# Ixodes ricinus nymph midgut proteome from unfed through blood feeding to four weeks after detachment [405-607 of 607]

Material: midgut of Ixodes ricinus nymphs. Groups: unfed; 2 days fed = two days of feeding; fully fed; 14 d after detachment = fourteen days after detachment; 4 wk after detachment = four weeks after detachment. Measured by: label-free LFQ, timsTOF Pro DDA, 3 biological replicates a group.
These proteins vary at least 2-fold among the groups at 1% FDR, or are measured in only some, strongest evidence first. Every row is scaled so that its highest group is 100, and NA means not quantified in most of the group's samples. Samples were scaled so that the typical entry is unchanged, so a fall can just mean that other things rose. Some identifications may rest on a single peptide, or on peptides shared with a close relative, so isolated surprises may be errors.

| gene or accession | name | unfed | 2 days fed | fully fed | 14 d after detachment | 4 wk after detachment |
| --- | --- | --- | --- | --- | --- | --- |
| V5IK07 | Serine/arginine-rich splicing factor 2 | 73 | 100 | 37 | NA | NA |
| JAP72779.1 | putative aldehyde dehydrogenase, partial | 79 | 100 | 83 | 70 | 43 |
| A0A0K8RJ61 | Putative 26s proteasome regulatory complex atpase rpt3 | 47 | 48 | 51 | 85 | 100 |
| A0A0K8R9B7 | Mitochondrial import receptor subunit TOM22 homolog | 100 | 62 | 34 | NA | NA |
| A0A0K8RLN8 | RNA helicase | 100 | 69 | 70 | 57 | 45 |
| A0A0K8RNJ8 | Complex III subunit VII | 100 | 46 | NA | NA | NA |
| JAP73942.1 | putative secreted protein, partial | 48 | NA | NA | 100 | 96 |
| V5IJP4 | Putative nuclease sensitive element-binding protein | 100 | 29 | NA | NA | NA |
| JAP73077.1 | putative thiol-disulfide isomerase and thioredoxin, partial | 44 | 100 | NA | NA | NA |
| V5H8F9 | Solute carrier organic anion transporter family member | 100 | NA | 40 | NA | NA |
| JAP71277.1 | putative flavonol reductase/cinnamoyl-coa reductase, partial | NA | NA | 36 | NA | 100 |
| V5HNL3 | Microtubule-associated protein Jupiter | NA | NA | NA | 33 | 100 |
| Irseq_844777 | putative m20 peptidase aminoacylase 1-like protein 2 SAMPLES: mean_LFQ_FF_n-19, mean_LFQ_14AD_n-19, mean_LFQ_4wAD_n-19 | NA | NA | 43 | 100 | 82 |
| Irseq_862015 | putative mitochondrial enolase superfamily member 1 SAMPLES: mean_LFQ_FF_n-19, mean_LFQ_14AD_n-19, mean_LFQ_4wAD_n-19 | NA | NA | 53 | 76 | 100 |
| A0A0K8RID7 | Elongation factor 1-alpha | 39 | 100 | 32 | NA | NA |
| Irseq_644321 | Conserved secreted protein precursor - GPI anchored SAMPLES: mean_LFQ_FF_n-19, mean_LFQ_14AD_n-20, mean_LFQ_4wAD_n-19 | NA | NA | 48 | 100 | 67 |
| JAP70340.1 | putative alpha tubulin, partial | NA | 45 | 100 | NA | NA |
| Irseq_1033263 |  | 69 | NA | 38 | 99 | 100 |
| A0A0K8R368 | NADH dehydrogenase | 49 | 100 | 43 | NA | NA |
| seqSigP-1056263 | putative glycosyl hydrolase - probable fragment - signalP detected SAMPLES: mean_LFQ_2D_n-18, mean_LFQ_FF_n-19, mean_LFQ_14AD_n-19, mean_LFQ_4wAD_n-19 | NA | 41 | 46 | 62 | 100 |
| V5HQC3 | Putative myosin regulatory light chain ef-hand protein superfamily | 77 | 100 | 46 | NA | 44 |
| A0A0K8R5P4 | Putative zinc-binding protein of the histidine triad hit family | 100 | 45 | NA | NA | NA |
| V5HFD4 | Putative serine protease-like protein | 50 | NA | 36 | 100 | 88 |
| A0A131XQ15 | Putative translation elongation factor 2 | 52 | 100 | 54 | 56 | 48 |
| A0A0K8RQF4 | 40S ribosomal protein S17 | 65 | 100 | 44 | NA | NA |
| JAP72811.1 | putative glucosamine-6-phosphate isomerase | 66 | 47 | 56 | 100 | 99 |
| Irseq_837562 | putative rna-binding protein fusilli - probable fragment SAMPLES: mean_LFQ_UF_n-19, mean_LFQ_2D_n-20, mean_LFQ_FF_n-19, mean_LFQ_4wAD_n-18 | 73 | 100 | 37 | NA | 69 |
| Irseq_578800 | putative multiple coagulation factor deficiency 2-like protein SAMPLES: mean_LFQ_2D_n-19, mean_LFQ_FF_n-18 | NA | 100 | 39 | NA | NA |
| V5GW05 | Choline-specific glycerophosphodiester phosphodiesterase | NA | NA | 45 | 60 | 100 |
| V5IEW5 | Putative thiol-disulfide isomerase and thioredoxin | NA | NA | 45 | 80 | 100 |
| A0A147BE02 | Putative conserved secreted protein | NA | NA | 36 | 100 | 84 |
| A0A131Y051 | Putative ras gtpase-activating protein family | NA | NA | 50 | NA | 100 |
| A0A0K8R831 | Putative emp24/gp25l/p24 family of membrane trafficking | NA | NA | 48 | 78 | 100 |
| V5HZ16 | Putative flavonol reductase/cinnamoyl-coa reductase | NA | NA | 42 | 84 | 100 |
| JAP71027.1 | putative beta tubulin | 96 | 100 | 47 | NA | NA |
| A0A0K8RAB2 | Putative ribosomal protein s19 | 87 | 100 | 45 | NA | NA |
| JAP72974.1 | putative enoyl-coa hydratase, partial | 100 | 97 | 49 | NA | NA |
| Irseq_915906 | putative eukaryotic translation initiation factor 3 subunit d SAMPLES: mean_LFQ_UF_n-18, mean_LFQ_2D_n-20, mean_LFQ_FF_n-19 | 43 | 100 | 55 | NA | NA |
| A0A0K8RHD9 | Putative pgfg repeat protein | 100 | NA | NA | NA | 39 |
| A0A0K8RNH6 | 60S ribosomal protein L29 | 100 | 74 | 29 | NA | NA |
| V5HPD7 | Putative aaa+-type atpase | 100 | 98 | 50 | NA | NA |
| Irseq_876176 |  | 95 | 100 | 53 | NA | NA |
| JAP71801.1 | putative cytoskeletal regulator flightless-i, partial | NA | NA | NA | 59 | 100 |
| A0A147BUS7 | H(+)-transporting two-sector ATPase | NA | NA | 58 | 72 | 100 |
| V5HTI7 | Putative acetylcholinesterase/butyrylcholinesterase | NA | NA | 100 | NA | 44 |
| JAP71670.1 | putative mitochondrial/plastidial beta-ketoacyl-acp reductase | NA | NA | 52 | 80 | 100 |
| JAP73546.1 | putative molecular chaperone prefoldin subunit 2 | 50 | 100 | NA | NA | NA |
| JAP69255.1 | putative dipeptidyl peptidase 3 | NA | NA | 42 | 69 | 100 |
| JAP72976.1 | hypothetical protein | NA | NA | 54 | 88 | 100 |
| V5HFT2 | Putative secreted protein | NA | NA | NA | 100 | 51 |
| V5H0Y2 | Putative epithelial chloride channel protein | NA | 100 | 52 | NA | NA |
| V5I484 | Putative intracellular cholesterol transport | 100 | 42 | NA | NA | NA |
| JAP72458.1 | putative neurexin iii-alpha, partial | 100 | 45 | NA | NA | NA |
| A0A0K8RLV6 | Putative 40s ribosomal protein s16 | 65 | 100 | 49 | NA | NA |
| Irseq_897267 | putative vesicle coat complex copii SAMPLES: mean_LFQ_UF_n-18, mean_LFQ_2D_n-19, mean_LFQ_FF_n-18 | 54 | 100 | 69 | NA | NA |
| A0A090X8N3 | Putative glutathione peroxidase | NA | NA | NA | 100 | 43 |
| JAP73074.1 | putative calcyclin-binding protein cacybp, partial | 64 | 100 | 53 | NA | NA |
| A0A6B0UPR5 | 40S ribosomal protein S26 | 73 | 100 | 39 | NA | NA |
| JAP72398.1 | putative fkbp-type peptidyl-prolyl cis-trans isomerase | 47 | 100 | NA | NA | NA |
| A0A0K8RP16 | Dolichyl-diphosphooligosaccharide--protein glycosyltransferase subunit 1 | NA | NA | 87 | 53 | 100 |
| A0A131XXH7 | Proteasome subunit alpha type | 100 | 77 | 50 | NA | NA |
| JAP73994.1 | putative 40s ribosomal protein s14 | 100 | 91 | 48 | NA | NA |
| V5HJG9 | Putative tomosyn | NA | NA | 44 | 25 | 100 |
| JAP74816.1 | putative catalytically inactive chitinase-like lectin | NA | 100 | 50 | NA | NA |
| A0A0K8RFN3 | Prohibitin | 100 | 67 | 40 | NA | NA |
| JAP72970.1 | putative phosphoserine aminotransferase | NA | NA | 72 | 31 | 100 |
| A0A0K8RPB1 | IDP | 65 | NA | 49 | NA | 100 |
| Irseq_769221 | putative selenium dependent glutathione peroxidase SAMPLES: mean_LFQ_14AD_n-20, mean_LFQ_4wAD_n-20 | NA | NA | NA | 68 | 100 |
| Irseq_909218 | putative carbonic anhydrase SAMPLES: mean_LFQ_2D_n-19, mean_LFQ_FF_n-19 | NA | 100 | 55 | NA | NA |
| V5HNM3 | ATP synthase-coupling factor 6, mitochondrial | 46 | 100 | 60 | 44 | NA |
| JAP72958.1 | putative methyltransferase | 90 | NA | 75 | 100 | 50 |
| A0A0K8RD43 | Putative ribosomal protein | 72 | 100 | 53 | NA | NA |
| V5HK87 | 40S ribosomal protein S7 | 84 | 100 | 69 | NA | NA |
| A0A0K8R8U3 | DUF3456 domain-containing protein | NA | 100 | 53 | NA | NA |
| A0A147BRC8 | Prokineticin domain-containing protein | NA | NA | 38 | 100 | 54 |
| rpl13A | 60S ribosomal protein L13a | 79 | 100 | 50 | NA | NA |
| A0A131Y676 | Putative salivary selenoprotein | 62 | 100 | 54 | NA | NA |
| A0A0K8RE68 | Putative acyl-coa-binding protein | NA | 77 | 48 | 62 | 100 |
| A0A147BUE8 | Putative cytochrome p450 cyp3/cyp5/cyp6/cyp9 subfamily protein | NA | NA | 100 | 83 | 74 |
| V5H4U1 | Putative conserved secreted protein | NA | NA | 60 | 94 | 100 |
| Irseq_633904 |  | 75 | NA | 100 | 55 | NA |
| Irseq_809768 | putative actin-binding protein coronin SAMPLES: mean_LFQ_2D_n-19, mean_LFQ_FF_n-18 | NA | 100 | 63 | NA | NA |
| A0A6B0VE95 | Succinyl-CoA:3-ketoacid-coenzyme A transferase | 100 | 96 | 45 | NA | NA |
| JAB71298.1 | putative animal-type fatty acid synthase, partial | NA | 56 | 79 | 100 | NA |
| seqSigP-956801 |  | NA | NA | 100 | 56 | 64 |
| Irseq_931679 | putative malate dehydrogenase dermacentor reticulatus SAMPLES: mean_LFQ_UF_n-18, mean_LFQ_2D_n-19, mean_LFQ_FF_n-19, mean_LFQ_14AD_n-18 | 71 | 100 | 95 | 61 | NA |
| JAP74937.1 | putative cystatin-2 precursor, partial | 58 | NA | NA | 68 | 100 |
| Irseq_710005 |  | NA | NA | 61 | 100 | 57 |
| JAP73664.1 | putative phospholipid-hydroperoxide glutathione peroxidase, partial | NA | NA | NA | 74 | 100 |
| A0A0K8RPK0 | Putative 40s ribosomal protein | NA | 58 | 100 | 89 | 97 |
| JAP72710.1 | putative dihydrofolate reductase | 100 | 55 | NA | NA | NA |
| A0A0K8R7S4 | Putative troponin i | 52 | 100 | 54 | NA | NA |
| V5HDT4 | Putative classical | NA | NA | NA | 64 | 100 |
| Irseq_1038083 | putative protein - signalP detected SAMPLES: mean_LFQ_UF_n-19, mean_LFQ_14AD_n-19, mean_LFQ_4wAD_n-20 | 56 | NA | NA | 62 | 100 |
| V5I185 | Uncharacterized protein | 99 | 100 | 59 | NA | NA |
| Irseq_826207 | putative ergic-53 and ergl type 1 transmembrane protein SAMPLES: mean_LFQ_FF_n-19, mean_LFQ_14AD_n-18, mean_LFQ_4wAD_n-18 | NA | NA | 100 | 50 | 63 |
| V5HBD3 | Putative gamma-interferon inducible lysosomal thiol reductase | 64 | 100 | NA | NA | NA |
| JAB75241.1 | putative branched chain alpha-keto acid dehydrogenase complex alpha subunit, partial | 46 | 100 | NA | NA | NA |
| V5IJI8 | Putative rab7 member ras oncoprotein family | NA | NA | 65 | 100 | NA |
| A0A0K8R6Z2 | Putative enoyl-coa hydratase/isomerase | 100 | NA | 56 | 74 | 98 |
| A0A6B0VD23 | Putative metalloexopeptidase | NA | NA | 63 | 77 | 100 |
| Irseq_637717 | putative acyl-coa synthetase family member 4 SAMPLES: mean_LFQ_14AD_n-20, mean_LFQ_4wAD_n-21 | NA | NA | NA | 65 | 100 |
| Irseq_433920 | putative ferredoxin - probable fragment SAMPLES: mean_LFQ_2D_n-19, mean_LFQ_FF_n-18 | NA | 100 | 60 | NA | NA |
| A0A0K8R9G0 | RNA-binding protein 8A | 100 | 62 | NA | NA | NA |
| Irseq_983598 | putative lipid storage - 13 OH-glycosylation sites - 13 NetOglyc sites SAMPLES: mean_LFQ_2D_n-19, mean_LFQ_FF_n-20 | NA | 68 | 100 | NA | NA |
| V5IFM3 | Putative granulin | NA | 100 | 53 | NA | NA |
| Irseq_944276 | putative multifunctional methyltransferase subunit trm112-like protein SAMPLES: mean_LFQ_UF_n-18, mean_LFQ_2D_n-18 | 64 | 100 | NA | NA | NA |
| V5GNQ9 | Putative ml domain-containing protein | 58 | NA | NA | 100 | 77 |
| JAB77794.1 | putative xaa-pro dipeptidase | 54 | 89 | 100 | 88 | NA |
| V5GYZ7 | 3'-phosphoadenosine-5'-phosphosulfate synthase | NA | 100 | 82 | NA | NA |
| A0A090XFE2 | Putative chitinase-like lectin | NA | NA | NA | 100 | 64 |
| A0A0K8RAM0 | 60S ribosomal protein L9 | 66 | 100 | 68 | NA | NA |
| JAB69281.1 | putative receptor accessory protein 5 | 63 | NA | 98 | 100 | 73 |
| rpl32 | 60S ribosomal protein L32 | 69 | 100 | NA | NA | NA |
| A0A0K8R4S2 | Protein disulfide-isomerase | NA | 70 | 100 | NA | NA |
| Irseq_1031540 | putative adipocyte plasma membrane-associated protein - signalP detected SAMPLES: mean_LFQ_FF_n-19, mean_LFQ_14AD_n-18, mean_LFQ_4wAD_n-18 | NA | NA | 73 | 58 | 100 |
| V5I135 | Putative alpha crystallins | 100 | 86 | 59 | 85 | NA |
| Irseq_635966 | putative translation initiation factor SAMPLES: mean_LFQ_UF_n-19, mean_LFQ_2D_n-19 | 100 | 81 | NA | NA | NA |
| JAP75690.1 | putative ml domain-containing protein, partial | NA | NA | NA | 67 | 100 |
| V5I2P5 | Putative ca2+-binding actin-bundling protein | NA | NA | 68 | 63 | 100 |
| Irseq_882096 | putative catalytically inactive chitinase-like lectin - signalP detected SAMPLES: mean_LFQ_FF_n-19, mean_LFQ_14AD_n-18, mean_LFQ_4wAD_n-18 | NA | NA | 100 | 86 | 86 |
| V5GX45 | Putative cytochrome b5 cytochrome b5 cytochrome b5 | NA | 63 | 86 | NA | 100 |
| A0A0K8RQL7 | Glutathione peroxidase | NA | NA | 65 | 86 | 100 |
| Irseq_995874 | putative aspartate aminotransferase/glutamic oxaloacetic transaminase aat2/got1 SAMPLES: mean_LFQ_UF_n-18, mean_LFQ_FF_n-19, mean_LFQ_4wAD_n-18 | 73 | NA | 100 | NA | 69 |
| JAP73081.1 | putative dihydrolipoamide succinyltransferase 2-oxoglutarate dehydrogenase e2 subunit | 78 | 100 | 76 | NA | NA |
| Irseq_902451 | putative eukaryotic translation initiation factor 4e binding protein - probable fragment - 10 OH-glycosylation sites SAMPLES: mean_LFQ_UF_n-19, mean_LFQ_2D_n-19 | 100 | 71 | NA | NA | NA |
| V5H0V0 | Putative phosphoglucomutase | 100 | 75 | NA | NA | NA |
| A0A0K8RCP6 | Putative macrophage migration inhibitory factor | 88 | 100 | 73 | NA | NA |
| JAP71880.1 | putative g protein | NA | 76 | 100 | NA | 86 |
| seqSigP-626674 | putative cathepsin b - signalP detected SAMPLES: mean_LFQ_FF_n-19, mean_LFQ_14AD_n-18, mean_LFQ_4wAD_n-18 | NA | NA | 82 | 100 | 74 |
| JAP70297.1 | putative heat shock protein | 100 | 94 | 74 | NA | NA |
| A0A0K8R3G6 | 60S ribosomal protein L35a | 81 | 100 | NA | NA | NA |
| V5GM05 | Putative mam domain protein | NA | NA | 76 | 100 | 98 |
| A0A0K8RJ59 | Tubulin beta chain | NA | 82 | 100 | NA | NA |
| A0A0K8RBF5 | Prefoldin subunit 4 | 76 | 100 | NA | NA | NA |
| Irseq_896004 | Conserved plasma membrane protein SAMPLES: mean_LFQ_UF_n-18, mean_LFQ_FF_n-19, mean_LFQ_14AD_n-18 | 86 | NA | 100 | 75 | NA |
| V5GES3 | Fumarylacetoacetase | 100 | 78 | NA | NA | NA |
| JAP73021.1 | putative chaperonin complex component tcp-1 alpha subunit cct1 | NA | NA | 100 | 76 | 88 |
| JAP74042.1 | putative secreted protein, partial | 82 | 100 | NA | NA | NA |
| A0A6B0V6K2 | Putative tropomyosin | NA | 100 | 81 | NA | NA |
| JAP74446.1 | putative peritrophic membrane chitin binding protein, partial | NA | 100 | 81 | NA | NA |
| V5IHX2 | ATP-dependent dihydroxyacetone kinase | NA | NA | 79 | 93 | 100 |
| Irseq_953279 |  | 79 | 87 | 100 | NA | NA |
| A0A0K8REE7 | 60S acidic ribosomal protein P0 | NA | NA | 100 | 84 | 87 |
| V5I2E3 | Putative proteasome 25 kDa subunit protein | 100 | 91 | 84 | NA | NA |
| JAP75581.1 | putative glutathione s-transferase, partial | NA | NA | NA | 85 | 100 |
| JAP73774.1 | putative secreted protein precursor, partial | NA | NA | NA | 87 | 100 |
| A0A0K8RPP2 | Putative collagen alpha chain type iv | 96 | 100 | NA | NA | 88 |
| JAP73964.1 | putative cytochrome c oxidase subunit vic | 100 | 89 | NA | NA | NA |
| V5I0K6 | Putative salivary secreted peptide | 93 | 98 | 100 | NA | NA |
| Irseq_832845 | putative pyruvate dehydrogenase complex dihydrolipoamide acetyltransferase SAMPLES: mean_LFQ_UF_n-19, mean_LFQ_2D_n-19, mean_LFQ_FF_n-19 | 96 | 100 | 96 | NA | NA |
| A0A0K8RMB6 | Putative prefoldin subunit 1 | 95 | 100 | NA | NA | NA |
| V5HIV1 | Putative reticulocalbin calumenin dna supercoiling factor | NA | NA | NA | NA | 100 |
| JAP74331.1 | putative neural cell adhesion molecule l1, partial | 100 | NA | NA | NA | NA |
| seqSigP-700143 | putative microplusin preprotein ixodes ricinus - signalP detected SAMPLES: mean_LFQ_UF_n-19 | 100 | NA | NA | NA | NA |
| JAP74561.1 | putative 28s ribosomal protein s36 mitochondrial, partial | NA | 100 | NA | NA | NA |
| V5HIB0 | Putative peritrophic membrane chitin binding protein | NA | NA | NA | 100 | NA |
| A0A0K8RP08 | Putative cuticular protein | 100 | NA | NA | NA | NA |
| V5HNG5 | Putative reeler | NA | 100 | NA | NA | NA |
| A0A0K8RPZ8 | Putative antigen 5 protein | 100 | NA | NA | NA | NA |
| A0A0K8RH26 | Putative basic tail protein | 100 | NA | NA | NA | NA |
| V5GM17 | Putative secreted protein | 100 | NA | NA | NA | NA |
| JAP73105.1 | putative histone 2a | 100 | NA | NA | NA | NA |
| V5HFA9 | Putative sulfotransferase | NA | NA | 100 | NA | NA |
| A0A147BGY7 | Putative lamin b receptor | 100 | NA | NA | NA | NA |
| V5HNY8 | Putative mam domain protein | 100 | NA | NA | NA | NA |
| V5HDJ5 | Aldehyde dehydrogenase | NA | NA | 100 | NA | NA |
| A0A147BWD1 | Putative transglutaminase/protease-like logues | NA | NA | 100 | NA | NA |
| JAP73264.1 | putative acyl-coa dehydrogenase lipid metabolism, partial | NA | NA | 100 | NA | NA |
| V5H340 | Putative vitellogenin-1 | NA | NA | NA | NA | 100 |
| A0A147BLE5 | urocanate hydratase | 100 | NA | NA | NA | NA |
| JAP70560.1 | putative cell adhesion molecule, partial | 100 | NA | NA | NA | NA |
| V5H5P5 | Putative extracellular matrix protein slit | NA | NA | NA | NA | 100 |
| A0A131Y2M3 | Putative trypsin | NA | NA | NA | 100 | NA |
| JAP71407.1 | putative sorbin and sh3 domain-containing protein, partial | 100 | NA | NA | NA | NA |
| V5IGM5 | Putative tick cistatins 1 | 100 | NA | NA | NA | NA |
| seqSigP-622581 | Hypothetical secreted protein SAMPLES: mean_LFQ_UF_n-20 | 100 | NA | NA | NA | NA |
| Irseq_700840 | putative protein SAMPLES: mean_LFQ_FF_n-20 | NA | NA | 100 | NA | NA |
| JAP70335.1 | putative secreted salivary gland peptide | 100 | NA | NA | NA | NA |
| A0A6B0V9T8 | Putative aromatic amino acid hydroxylase | NA | NA | 100 | NA | NA |
| Irseq_1023262 | putative cyclophilin a SAMPLES: mean_LFQ_2D_n-19 | NA | 100 | NA | NA | NA |
| JAP72168.1 | putative cytosolic ca2+-dependent cysteine protease calpain, partial | NA | NA | 100 | NA | NA |
| A0A0K8RHS7 | Putative microplusin | 100 | NA | NA | NA | NA |
| JAP70208.1 | putative glutathione s-transferase | NA | NA | NA | NA | 100 |
| V5HVJ7 | Putative small heat shock protein ii | 100 | NA | NA | NA | NA |
| seqSigP-843951 | putative alpha-d-galactosidase melibiase - signalP detected SAMPLES: mean_LFQ_4wAD_n-18 | NA | NA | NA | NA | 100 |
| A0A0K8RL09 | Putative glycine rich protein | 100 | NA | NA | NA | NA |
| A0A0K8RJB4 | Putative secreted protein | NA | NA | NA | NA | 100 |
| Irseq_916021 | Conserved secreted protein precursor - GPI anchored SAMPLES: mean_LFQ_4wAD_n-20 | NA | NA | NA | NA | 100 |
| Irseq_748897 | putative fatty acid desaturase - 4 predicted membrane helices SAMPLES: mean_LFQ_2D_n-20 | NA | 100 | NA | NA | NA |
| V5HD18 | Putative secreted protein | NA | 100 | NA | NA | NA |
| A0A0K8RJK0 | Putative deoxyhypusine synthase | 100 | NA | NA | NA | NA |
| V5I505 | UV excision repair protein RAD23 | NA | NA | 100 | NA | NA |
| V5H740 | Putative long-chain-acyl-coa synthetase | NA | NA | 100 | NA | NA |
| seqSigP-1049489 | putative cytotoxin - signalP detected SAMPLES: mean_LFQ_UF_n-19 | 100 | NA | NA | NA | NA |
| V5HXI6 | Putative nucleolar and coiled-body phosphoprotein 1 | 100 | NA | NA | NA | NA |
| JAP73886.1 | putative secreted salivary gland peptide | NA | 100 | NA | NA | NA |
| V5HX67 | Secretory carrier-associated membrane protein | 100 | NA | NA | NA | NA |
| A0A0K8R5J6 | Putative dna-bridging protein baf | NA | 100 | NA | NA | NA |
| A0A0K8RMT2 | Putative dna-bridging protein baf | NA | 100 | NA | NA | NA |
| JAP69179.1 | putative conserved plasma membrane protein, partial | 100 | NA | NA | NA | NA |
| seqSigP-828699 | putative n-acetylgalactosamine-6-sulfatase precursor - signalP detected SAMPLES: mean_LFQ_4wAD_n-18 | NA | NA | NA | NA | 100 |
| A0A0K8RMJ2 | Putative til domain protein | 100 | NA | NA | NA | NA |